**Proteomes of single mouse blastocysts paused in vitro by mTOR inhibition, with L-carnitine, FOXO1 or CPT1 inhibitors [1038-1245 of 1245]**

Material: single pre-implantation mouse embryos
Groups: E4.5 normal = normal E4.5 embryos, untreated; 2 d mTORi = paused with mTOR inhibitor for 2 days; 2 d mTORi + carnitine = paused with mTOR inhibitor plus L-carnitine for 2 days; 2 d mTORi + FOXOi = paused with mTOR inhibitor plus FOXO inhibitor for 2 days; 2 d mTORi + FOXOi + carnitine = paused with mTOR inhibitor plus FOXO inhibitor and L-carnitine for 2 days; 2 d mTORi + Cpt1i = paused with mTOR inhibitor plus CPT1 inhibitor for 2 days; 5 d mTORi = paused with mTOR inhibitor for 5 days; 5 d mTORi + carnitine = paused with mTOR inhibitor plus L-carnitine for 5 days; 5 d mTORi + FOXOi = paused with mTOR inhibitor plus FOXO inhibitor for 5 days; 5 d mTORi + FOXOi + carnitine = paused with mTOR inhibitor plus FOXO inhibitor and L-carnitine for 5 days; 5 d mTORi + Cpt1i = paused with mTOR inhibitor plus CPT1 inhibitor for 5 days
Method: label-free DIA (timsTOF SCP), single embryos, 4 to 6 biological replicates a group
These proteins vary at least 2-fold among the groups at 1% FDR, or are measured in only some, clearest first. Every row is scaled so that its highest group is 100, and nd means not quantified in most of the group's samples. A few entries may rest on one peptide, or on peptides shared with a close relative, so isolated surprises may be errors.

gene	protein	E4.5 normal	2 d mTORi	2 d mTORi + carnitine	2 d mTORi + FOXOi	2 d mTORi + FOXOi + carnitine	2 d mTORi + Cpt1i	5 d mTORi	5 d mTORi + carnitine	5 d mTORi + FOXOi	5 d mTORi + FOXOi + carnitine	5 d mTORi + Cpt1i
Tns1	Tensin-1	48	58	54	60	60	62	76	59	62	100	89
Pabir2	PABIR family member 2	43	35	57	63	100	57	49	59	60	80	40
Vps26b	Vacuolar protein sorting-associated protein 26B	51	55	47	48	44	60	83	100	57	60	65
Acadm	Medium-chain specific acyl-CoA dehydrogenase, mitochondrial	49	80	64	71	62	67	90	100	82	90	76
Tk2	Thymidine kinase 2, mitochondrial	66	38	51	53	100	62	48	79	61	83	89
Grb7	Growth factor receptor-bound protein 7	87	83	52	57	50	80	100	83	77	61	95
Ctsb	Cathepsin B	64	76	97	94	78	80	55	60	100	48	52
Nlrp4f	NLR family, pyrin domain containing 4F	100	43	44	48	35	49	nd	nd	nd	nd	nd
Bud31	Protein BUD31 homolog	76	68	78	100	85	81	39	59	70	69	75
Nmt2	Glycylpeptide N-tetradecanoyltransferase 2	nd	42	53	64	60	62	nd	75	100	80	nd
Ehd4	EH domain-containing protein 4	78	100	63	80	59	61	48	47	52	58	68
Gtpbp3	5-taurinomethyluridine-[tRNA] synthase subunit GTPB3, mitochondrial	56	52	41	71	63	56	67	76	100	39	94
Lurap1l	Leucine rich adaptor protein 1-like	53	51	79	54	59	38	nd	77	nd	100	nd
Etv3	ETS translocation variant 3	72	81	52	50	nd	69	73	44	51	61	100
Elac2	Zinc phosphodiesterase ELAC protein 2	100	68	78	77	77	71	42	36	65	64	48
Hspa4l	Heat shock 70 kDa protein 4L	72	46	39	48	52	52	56	56	56	100	65
Nop58	Nucleolar protein 58	33	63	73	70	65	63	71	62	71	85	100
Txnrd2	Thioredoxin reductase 2, mitochondrial	62	83	46	71	74	70	100	51	95	92	81
Mrpl57	Large ribosomal subunit protein mL63	84	75	78	100	77	61	71	49	68	73	58
Mblac1	Metallo-beta-lactamase domain-containing protein 1	58	39	48	50	53	45	57	nd	100	68	nd
Bend3	BEN domain-containing protein 3	100	80	80	76	100	89	63	59	48	56	66
Stx4	Syntaxin-4	66	80	51	58	41	69	100	62	70	54	97
Prodh	Proline dehydrogenase 1, mitochondrial	64	61	52	63	54	43	60	41	100	74	55
Pex26	Peroxisome assembly protein 26	46	48	46	56	45	47	49	50	70	53	100
Rabl3	Rab-like protein 3	85	54	44	47	38	55	64	64	37	50	100
Fam169a	Soluble lamin-associated protein of 75 kDa	42	54	59	49	43	60	76	93	63	83	100
Cluh	Clustered mitochondria protein homolog	84	63	76	100	91	69	59	48	97	75	68
Actn4	Alpha-actinin-4	68	100	67	70	61	84	69	73	48	60	80
Pmm1	Phosphomannomutase 1	100	51	65	94	70	76	58	99	70	44	nd
Rpusd2	Pseudouridylate synthase RPUSD2	52	51	75	81	68	63	42	55	100	90	80
Gdap2	Ganglioside-induced differentiation-associated protein 2	73	49	78	34	39	68	78	100	nd	nd	80
Pycard	Apoptosis-associated speck-like protein containing a CARD	70	68	63	44	56	59	90	75	95	77	100
Pars2	Probable proline--tRNA ligase, mitochondrial	48	63	67	81	75	58	69	54	100	94	85
Slc25a13	Electrogenic aspartate/glutamate antiporter SLC25A13, mitochondrial	41	49	64	58	54	55	73	100	66	57	62
Naa40	N-alpha-acetyltransferase 40	49	55	49	71	79	68	58	44	100	54	44
Prr14	Proline-rich protein 14	79	90	78	46	55	98	100	53	56	57	90
Slc27a4	Long-chain fatty acid transport protein 4	60	76	46	52	40	68	100	73	59	83	92
Grhl2	Grainyhead-like protein 2 homolog	82	94	100	73	99	89	81	49	47	68	88
Pias4	E3 SUMO-protein ligase PIAS4	73	96	84	68	43	59	nd	100	77	nd	nd
Hras	GTPase HRas	91	82	85	67	65	100	82	88	47	68	88
Thoc3	THO complex subunit 3	100	81	82	76	71	72	49	66	79	47	50
Stat3	Signal transducer and activator of transcription 3	62	97	100	92	98	49	75	83	61	93	77
Chordc1	Cysteine and histidine-rich domain-containing protein 1	100	68	69	74	55	66	66	60	63	47	55
Gpatch8	G patch domain-containing protein 8	92	64	57	86	67	92	79	45	100	83	85
Hp1bp3	Heterochromatin protein 1-binding protein 3	nd	36	48	nd	nd	48	52	100	nd	nd	81
Ube2d3/Ube2d2/Ube2d2b	Ubiquitin-conjugating enzyme E2 D3	84	97	74	100	90	81	38	41	55	35	45
Chtf18	Chromosome transmission fidelity protein 18 homolog	85	80	94	76	100	78	76	49	72	58	55
Urod	Uroporphyrinogen decarboxylase	45	70	57	100	60	56	65	44	88	74	64
Ndufb9	NADH dehydrogenase [ubiquinone] 1 beta subcomplex subunit 9	67	70	76	92	100	87	76	46	51	53	84
Agl	Glycogen debranching enzyme	50	74	75	65	53	65	100	90	77	81	64
Pag1	Phosphoprotein associated with glycosphingolipid-enriched microdomains 1	44	49	59	54	97	45	65	97	62	70	100
Med11	Mediator of RNA polymerase II transcription subunit 11	100	85	60	56	64	52	77	nd	36	nd	nd
Ndufb2	NADH dehydrogenase [ubiquinone] 1 beta subcomplex subunit 2, mitochondrial	52	51	49	59	65	67	72	58	48	69	100
Ltv1	Protein LTV1 homolog	87	59	57	88	70	59	68	49	100	78	69
Gata3	Trans-acting T-cell-specific transcription factor GATA-3	84	84	78	74	80	88	66	63	49	71	100
Irf2bp1	Interferon regulatory factor 2-binding protein 1	74	78	78	59	56	63	100	75	59	40	39
Polr3g	DNA-directed RNA polymerase III subunit RPC7	73	72	75	96	100	83	45	53	91	67	47
Trub1	Pseudouridylate synthase TRUB1	63	62	68	85	76	58	44	43	100	71	41
Srrm1	Serine/arginine repetitive matrix protein 1	98	84	75	100	100	92	74	56	60	47	52
Pdcd2l	Programmed cell death protein 2-like	100	94	64	97	77	82	66	50	53	64	55
Fam118b	Protein FAM118B	100	75	68	66	69	65	nd	46	43	38	39
Fam114a2	Protein FAM114A2	40	54	55	47	58	61	63	100	58	55	68
Acad9	Complex I assembly factor ACAD9, mitochondrial	48	63	60	67	100	54	55	78	75	95	77
Etnk1	Ethanolamine kinase 1	38	40	100	51	93	41	nd	nd	nd	nd	nd
Prkaa2	5'-AMP-activated protein kinase catalytic subunit alpha-2	nd	55	40	55	nd	49	53	100	67	nd	nd
Morf4l1	Mortality factor 4-like protein 1	100	79	68	60	39	55	69	49	46	46	57
Acy1	Aminoacylase-1	47	56	57	59	59	64	100	67	81	63	81
Tk1	Thymidine kinase, cytosolic	92	39	100	46	71	53	38	42	nd	nd	nd
Rars2	Probable arginine--tRNA ligase, mitochondrial	68	57	70	71	90	56	42	76	75	100	58
Yars2	Tyrosine--tRNA ligase, mitochondrial	91	84	66	100	58	82	76	49	97	46	75
Ccnb1	G2/mitotic-specific cyclin-B1	100	42	60	51	52	56	36	58	43	nd	nd
Lrrc58	Leucine-rich repeat-containing protein 58	75	76	54	48	40	66	100	92	64	76	90
Rps6	Small ribosomal subunit protein eS6	52	100	89	82	67	68	43	44	55	45	45
Vps45	Vacuolar protein sorting-associated protein 45	77	62	64	61	68	47	83	100	76	80	82
Abcd3	ATP-binding cassette sub-family D member 3	43	37	45	54	nd	75	nd	70	100	91	98
Sun1	SUN domain-containing protein 1	38	58	64	56	61	63	100	91	65	57	56
Frs2	Fibroblast growth factor receptor substrate 2	99	87	61	54	50	100	87	76	62	69	82
Rimoc1	RAB7A-interacting MON1-CCZ1 complex subunit 1	63	70	91	74	100	80	41	72	82	57	48
Ddx21	Nucleolar RNA helicase 2	100	96	88	92	76	81	65	45	83	60	56
Tacstd2	Tumor-associated calcium signal transducer 2	49	64	48	62	75	62	79	72	69	100	100
Osbpl5	Oxysterol-binding protein-related protein 5	87	43	66	43	59	64	100	82	73	85	90
Mak16	Protein MAK16 homolog	97	74	61	86	100	62	62	55	62	49	54
Rbm42	RNA-binding protein 42	67	74	95	76	100	64	48	87	46	51	68
Nid1	Nidogen-1	92	71	53	41	43	77	100	60	63	57	94
Mcu	Calcium uniporter protein, mitochondrial	38	68	53	52	58	55	74	92	67	100	68
Mtmr12	Myotubularin-related protein 12	68	77	44	50	53	79	66	86	52	41	100
Pabpc6	Polyadenylate-binding protein	48	49	58	49	55	55	61	100	71	82	54
Dsg2	Desmoglein-2	67	64	64	51	49	73	83	74	69	67	100
Ddx6	Probable ATP-dependent RNA helicase DDX6	100	97	77	100	91	91	63	60	68	55	46
Zscan26	Zinc finger and SCAN domain-containing protein 26	55	52	63	39	64	76	100	80	nd	60	80
Aaas	Aladin	42	60	60	50	50	48	100	84	69	61	96
Swi5	DNA repair protein SWI5 homolog	100	63	74	44	71	55	51	52	46	46	43
Myl9	Myosin regulatory light polypeptide 9	100	nd	nd	31	59	32	nd	nd	nd	30	nd
Plxnb2	Plexin-B2	43	58	60	77	69	72	78	53	100	77	58
Sdad1	Protein SDA1 homolog	100	61	57	76	68	58	59	64	65	48	53
Rnaset2a/Rnaset2b	Ribonuclease T2-A	100	80	60	62	54	53	78	73	42	47	nd
Nadk	NAD kinase	52	75	67	80	100	92	85	49	82	100	99
Nexn	Nexilin	100	47	57	41	90	59	nd	nd	nd	nd	nd
Tgoln1/Tgoln2	Trans-Golgi network integral membrane protein 1	61	57	47	40	50	50	64	100	61	60	69
Eif1ax	Eukaryotic translation initiation factor 1A, X-chromosomal	50	76	70	90	100	52	52	61	59	53	46
Hook1	Protein Hook homolog 1	80	63	66	50	73	57	70	72	67	100	97
Riok3	Serine/threonine-protein kinase RIO3	81	60	84	76	72	49	65	100	72	79	66
Inppl1	Phosphatidylinositol 3,4,5-trisphosphate 5-phosphatase 2	42	61	62	63	69	50	78	53	100	62	95
Mki67	Proliferation marker protein Ki-67	100	57	87	50	69	70	72	68	nd	nd	nd
Slc7a1	High affinity cationic amino acid transporter 1	100	92	87	98	44	56	53	nd	nd	nd	nd
Paip2b	Polyadenylate-binding protein-interacting protein 2B	72	56	100	57	79	71	61	75	47	47	43
Saal1	Protein SAAL1	100	69	71	63	65	65	46	54	65	47	41
Gemin5	Gem-associated protein 5	61	58	67	56	50	41	60	50	88	70	100
Anapc16	Anaphase-promoting complex subunit 16	94	68	64	64	78	72	94	39	82	83	100
Srp72	Signal recognition particle subunit SRP72	63	69	75	65	59	48	94	100	90	80	80
Cd2ap	CD2-associated protein	50	72	62	64	55	71	78	70	74	83	100
Ptma	Prothymosin alpha	75	79	94	80	100	83	39	61	56	78	57
Tp53bp1	TP53-binding protein 1	63	74	64	40	69	79	100	70	100	82	99
Setd3	Actin-histidine N-methyltransferase	73	85	100	83	71	80	53	76	54	51	46
Fam234a	Protein FAM234A	79	85	63	65	45	67	100	83	73	49	89
Znf48	Zinc finger protein 48	69	56	65	70	100	40	85	66	87	63	74
Vamp2	Vesicle-associated membrane protein 2	39	56	72	55	66	57	49	84	60	82	100
Rab11fip4	Rab11 family-interacting protein 4	83	80	49	92	64	100	87	63	99	77	100
Ggt1	Glutathione hydrolase 1 proenzyme	75	89	97	89	95	88	65	93	100	96	45
Chid1	Chitinase domain-containing protein 1	63	46	92	68	81	80	48	72	81	100	76
Exosc8	Exosome complex component RRP43	81	73	93	82	91	100	53	50	48	77	59
Bet1	BET1 homolog	57	54	44	68	75	75	83	68	84	79	100
Specc1	Cytospin-B	77	45	69	47	77	81	96	91	56	72	100
Sfn	14-3-3 protein sigma	76	82	83	100	94	82	76	42	71	72	92
Fblim1	Filamin-binding LIM protein 1	100	89	94	43	50	77	nd	nd	nd	nd	nd
Nip7	60S ribosome subunit biogenesis protein NIP7 homolog	100	78	72	98	83	77	53	49	89	72	64
Uqcr11	Cytochrome b-c1 complex subunit 10	45	56	67	68	66	76	67	59	100	74	79
Gsk3a	Glycogen synthase kinase-3 alpha	78	88	90	50	53	98	94	99	48	66	100
Baz1a	Bromodomain adjacent to zinc finger domain protein 1A	95	80	100	56	84	73	63	89	47	58	50
Armc6	Armadillo repeat-containing protein 6	91	73	74	100	95	88	41	49	81	76	51
Rhox5	Homeobox protein Rhox5	59	78	58	71	nd	82	100	67	98	43	73
Ash2l	Set1/Ash2 histone methyltransferase complex subunit ASH2	77	69	100	63	90	74	71	48	54	64	55
Chp1	Calcineurin B homologous protein 1	86	83	69	81	69	72	91	78	63	49	100
Bckdha	2-oxoisovalerate dehydrogenase subunit alpha, mitochondrial	73	67	100	53	73	65	71	65	41	68	58
Osbpl11	Oxysterol-binding protein-related protein 11	67	47	63	75	100	71	84	99	86	62	97
Rhot2	Mitochondrial Rho GTPase 2	73	77	84	81	100	61	48	71	77	83	65
Pole	DNA polymerase epsilon catalytic subunit A	100	nd	75	72	80	75	47	59	90	89	83
Ppil2	RING-type E3 ubiquitin-protein ligase PPIL2	100	81	84	62	71	70	66	53	71	43	62
Arf3/Arf1	ADP-ribosylation factor 3	73	100	90	83	76	86	68	80	49	65	51
Plin2	Perilipin-2	48	72	47	83	70	73	56	nd	49	58	100
Pet117	Protein PET117 homolog, mitochondrial	69	60	42	61	63	48	100	70	91	73	80
Mtif2	Translation initiation factor IF-2, mitochondrial	50	66	60	100	82	67	47	64	83	84	56
Mrps35	Small ribosomal subunit protein mS35	77	65	76	94	100	69	60	49	84	57	72
Nck1	SH2/SH3 adapter protein Nck1	52	75	56	88	65	68	62	47	100	89	74
Osbpl1a	Oxysterol-binding protein-related protein 1	nd	65	60	84	75	81	100	59	42	92	85
Nradd	Death domain-containing membrane protein NRADD	66	64	44	59	75	60	56	47	100	78	nd
Mcrip2	MAPK regulated corepressor interacting protein 2	100	65	85	91	90	56	47	72	97	80	85
Mars2	Methionine--tRNA ligase, mitochondrial	95	43	50	46	57	75	89	nd	81	68	100
Smap2	Stromal membrane-associated protein 2	59	47	81	56	68	81	88	100	48	61	77
Tbrg4	FAST kinase domain-containing protein 4	59	52	56	53	67	81	49	nd	72	100	74
Man2b1	Lysosomal alpha-mannosidase	64	47	81	48	60	72	65	100	62	51	72
Gpat3	Glycerol-3-phosphate acyltransferase 3	94	76	85	72	78	73	49	91	54	53	100
Guk1	Guanylate kinase	100	64	73	74	79	63	48	49	68	69	44
Arhgef16	Rho guanine nucleotide exchange factor 16	73	64	73	77	49	64	95	81	100	92	92
Mrpl16	Large ribosomal subunit protein uL16m	48	59	55	57	55	45	71	61	100	85	55
Stam	Signal transducing adapter molecule 1	61	66	49	68	65	67	96	67	100	92	63
Sf3a2	Splicing factor 3A subunit 2	64	46	58	69	66	61	100	98	73	82	62
Kdm1b	Lysine-specific histone demethylase 1B	100	74	72	46	73	52	58	64	47	60	nd
Trmt2a	tRNA (uracil-5-)-methyltransferase homolog A	100	61	77	94	100	87	52	49	67	53	49
Kras	GTPase KRas	65	99	56	70	61	100	87	82	60	47	86
Stk3	Serine/threonine-protein kinase 3	100	90	72	64	46	82	85	89	89	73	88
Nt5dc3	5'-nucleotidase domain-containing protein 3	nd	45	44	68	60	nd	nd	nd	85	87	100
Mtrr	Methionine synthase reductase	95	47	54	61	60	49	67	100	81	93	72
Pde6d	Retinal rod rhodopsin-sensitive cGMP 3',5'-cyclic phosphodiesterase subunit delta	100	79	63	60	86	58	45	nd	100	95	79
Haus4	HAUS augmin-like complex subunit 4	92	81	91	92	71	100	81	71	46	75	64
Wapl	Wings apart-like protein homolog	68	77	75	73	100	69	48	55	66	65	46
Dhrsx	Polyprenol dehydrogenase	100	46	66	45	53	67	nd	nd	nd	nd	nd
Zfpl1	Zinc finger protein-like 1	56	67	64	54	65	46	57	100	55	49	58
Zfp809	Zinc finger protein 809	100	81	55	73	52	82	86	64	77	58	48
Abt1	Activator of basal transcription 1	70	51	65	67	60	47	100	71	84	73	83
Rsf1	Remodeling and spacing factor 1	67	86	92	61	87	73	73	100	55	49	65
Nt5dc1	5'-nucleotidase domain-containing protein 1	100	70	71	62	80	72	74	52	53	48	71
Agk	Acylglycerol kinase, mitochondrial	61	59	55	70	74	47	59	68	91	69	100
Nfyb	Nuclear transcription factor Y subunit beta	80	48	66	72	67	100	nd	nd	nd	nd	nd
Vps53	Vacuolar protein sorting-associated protein 53 homolog	nd	90	100	47	nd	nd	nd	nd	nd	nd	nd
Rnaseh2a	Ribonuclease H2 subunit A	100	86	70	78	84	84	69	48	78	57	56
Klf13	Krueppel-like factor 13	49	61	47	86	56	57	85	64	100	58	46
Gabarap	Gamma-aminobutyric acid receptor-associated protein	62	64	50	55	54	62	78	91	100	67	71
Fdps	Farnesyl pyrophosphate synthase	100	70	73	48	69	63	76	99	74	82	83
Selenoh	Selenoprotein H	50	69	100	76	69	58	61	72	50	60	51
Ppp1r12c	Protein phosphatase 1 regulatory subunit 12C	67	56	73	48	65	58	100	71	54	68	73
Psmb8	Proteasome subunit beta type-8	50	82	100	80	91	89	61	59	71	67	58
Rpn2	Dolichyl-diphosphooligosaccharide--protein glycosyltransferase subunit 2	56	64	70	59	50	60	67	100	68	70	70
Nudcd3	NudC domain-containing protein 3	100	82	74	68	54	59	71	54	60	57	48
Akr1c13	Aldo-keto reductase family 1 member C13	48	49	83	52	80	72	nd	100	nd	nd	nd
Ubap1	Ubiquitin-associated protein 1	56	48	54	59	67	67	58	77	100	89	56
Acadsb	Short/branched chain specific acyl-CoA dehydrogenase, mitochondrial	53	49	78	60	84	61	65	100	51	70	53
Eva1a	Protein eva-1 homolog A	70	55	63	47	59	82	100	91	56	nd	78
Elf3	ETS-related transcription factor Elf-3	85	78	70	62	48	63	100	56	56	64	76
Aagab	Alpha- and gamma-adaptin-binding protein p34	73	57	100	57	73	65	95	83	55	52	48
Tox4	TOX high mobility group box family member 4	100	68	74	75	62	61	63	56	74	48	57
Map2k6	Dual specificity mitogen-activated protein kinase kinase 6	66	84	80	67	67	100	57	70	58	47	76
Ak6	Adenylate kinase isoenzyme 6	100	56	71	76	72	72	59	68	62	71	50
Spg21	Maspardin	71	48	72	68	85	75	100	99	90	83	62
Msra	Mitochondrial peptide methionine sulfoxide reductase	64	76	80	74	90	60	76	82	78	100	50
Tbx3	T-box transcription factor TBX3	98	86	89	64	88	67	73	100	91	68	50
Ocln	Occludin	66	70	48	57	54	100	49	63	69	63	60
Slc30a1	Proton-coupled zinc antiporter SLC30A1	77	62	81	50	55	84	93	100	55	76	93
Frmd8	FERM domain-containing protein 8	86	59	50	73	63	75	100	91	99	88	91
Gstp3	Glutathione S-transferase	38	nd	90	100	98	nd	38	60	93	74	35
Lsm3	U6 snRNA-associated Sm-like protein LSm3	71	100	62	80	69	36	nd	nd	nd	nd	nd
Rab2b	Ras-related protein Rab-2B	nd	100	97	93	nd	nd	77	nd	nd	68	59
Smad7	Mothers against decapentaplegic homolog 7	87	51	61	66	65	62	nd	50	100	85	97
Snx8	Sorting nexin-8	43	93	97	59	nd	nd	100	83	66	nd	nd
Ovgp1	Oviduct-specific glycoprotein	nd	nd	43	41	47	100	nd	nd	43	nd	nd
Gstp2	Glutathione S-transferase P 2	62	nd	89	100	87	nd	40	64	80	63	35
Skap1	Src kinase-associated phosphoprotein 1	nd	nd	84	nd	nd	nd	90	83	75	100	64
Dad1	Dolichyl-diphosphooligosaccharide--protein glycosyltransferase subunit DAD1	nd	nd	nd	nd	nd	nd	nd	100	nd	nd	nd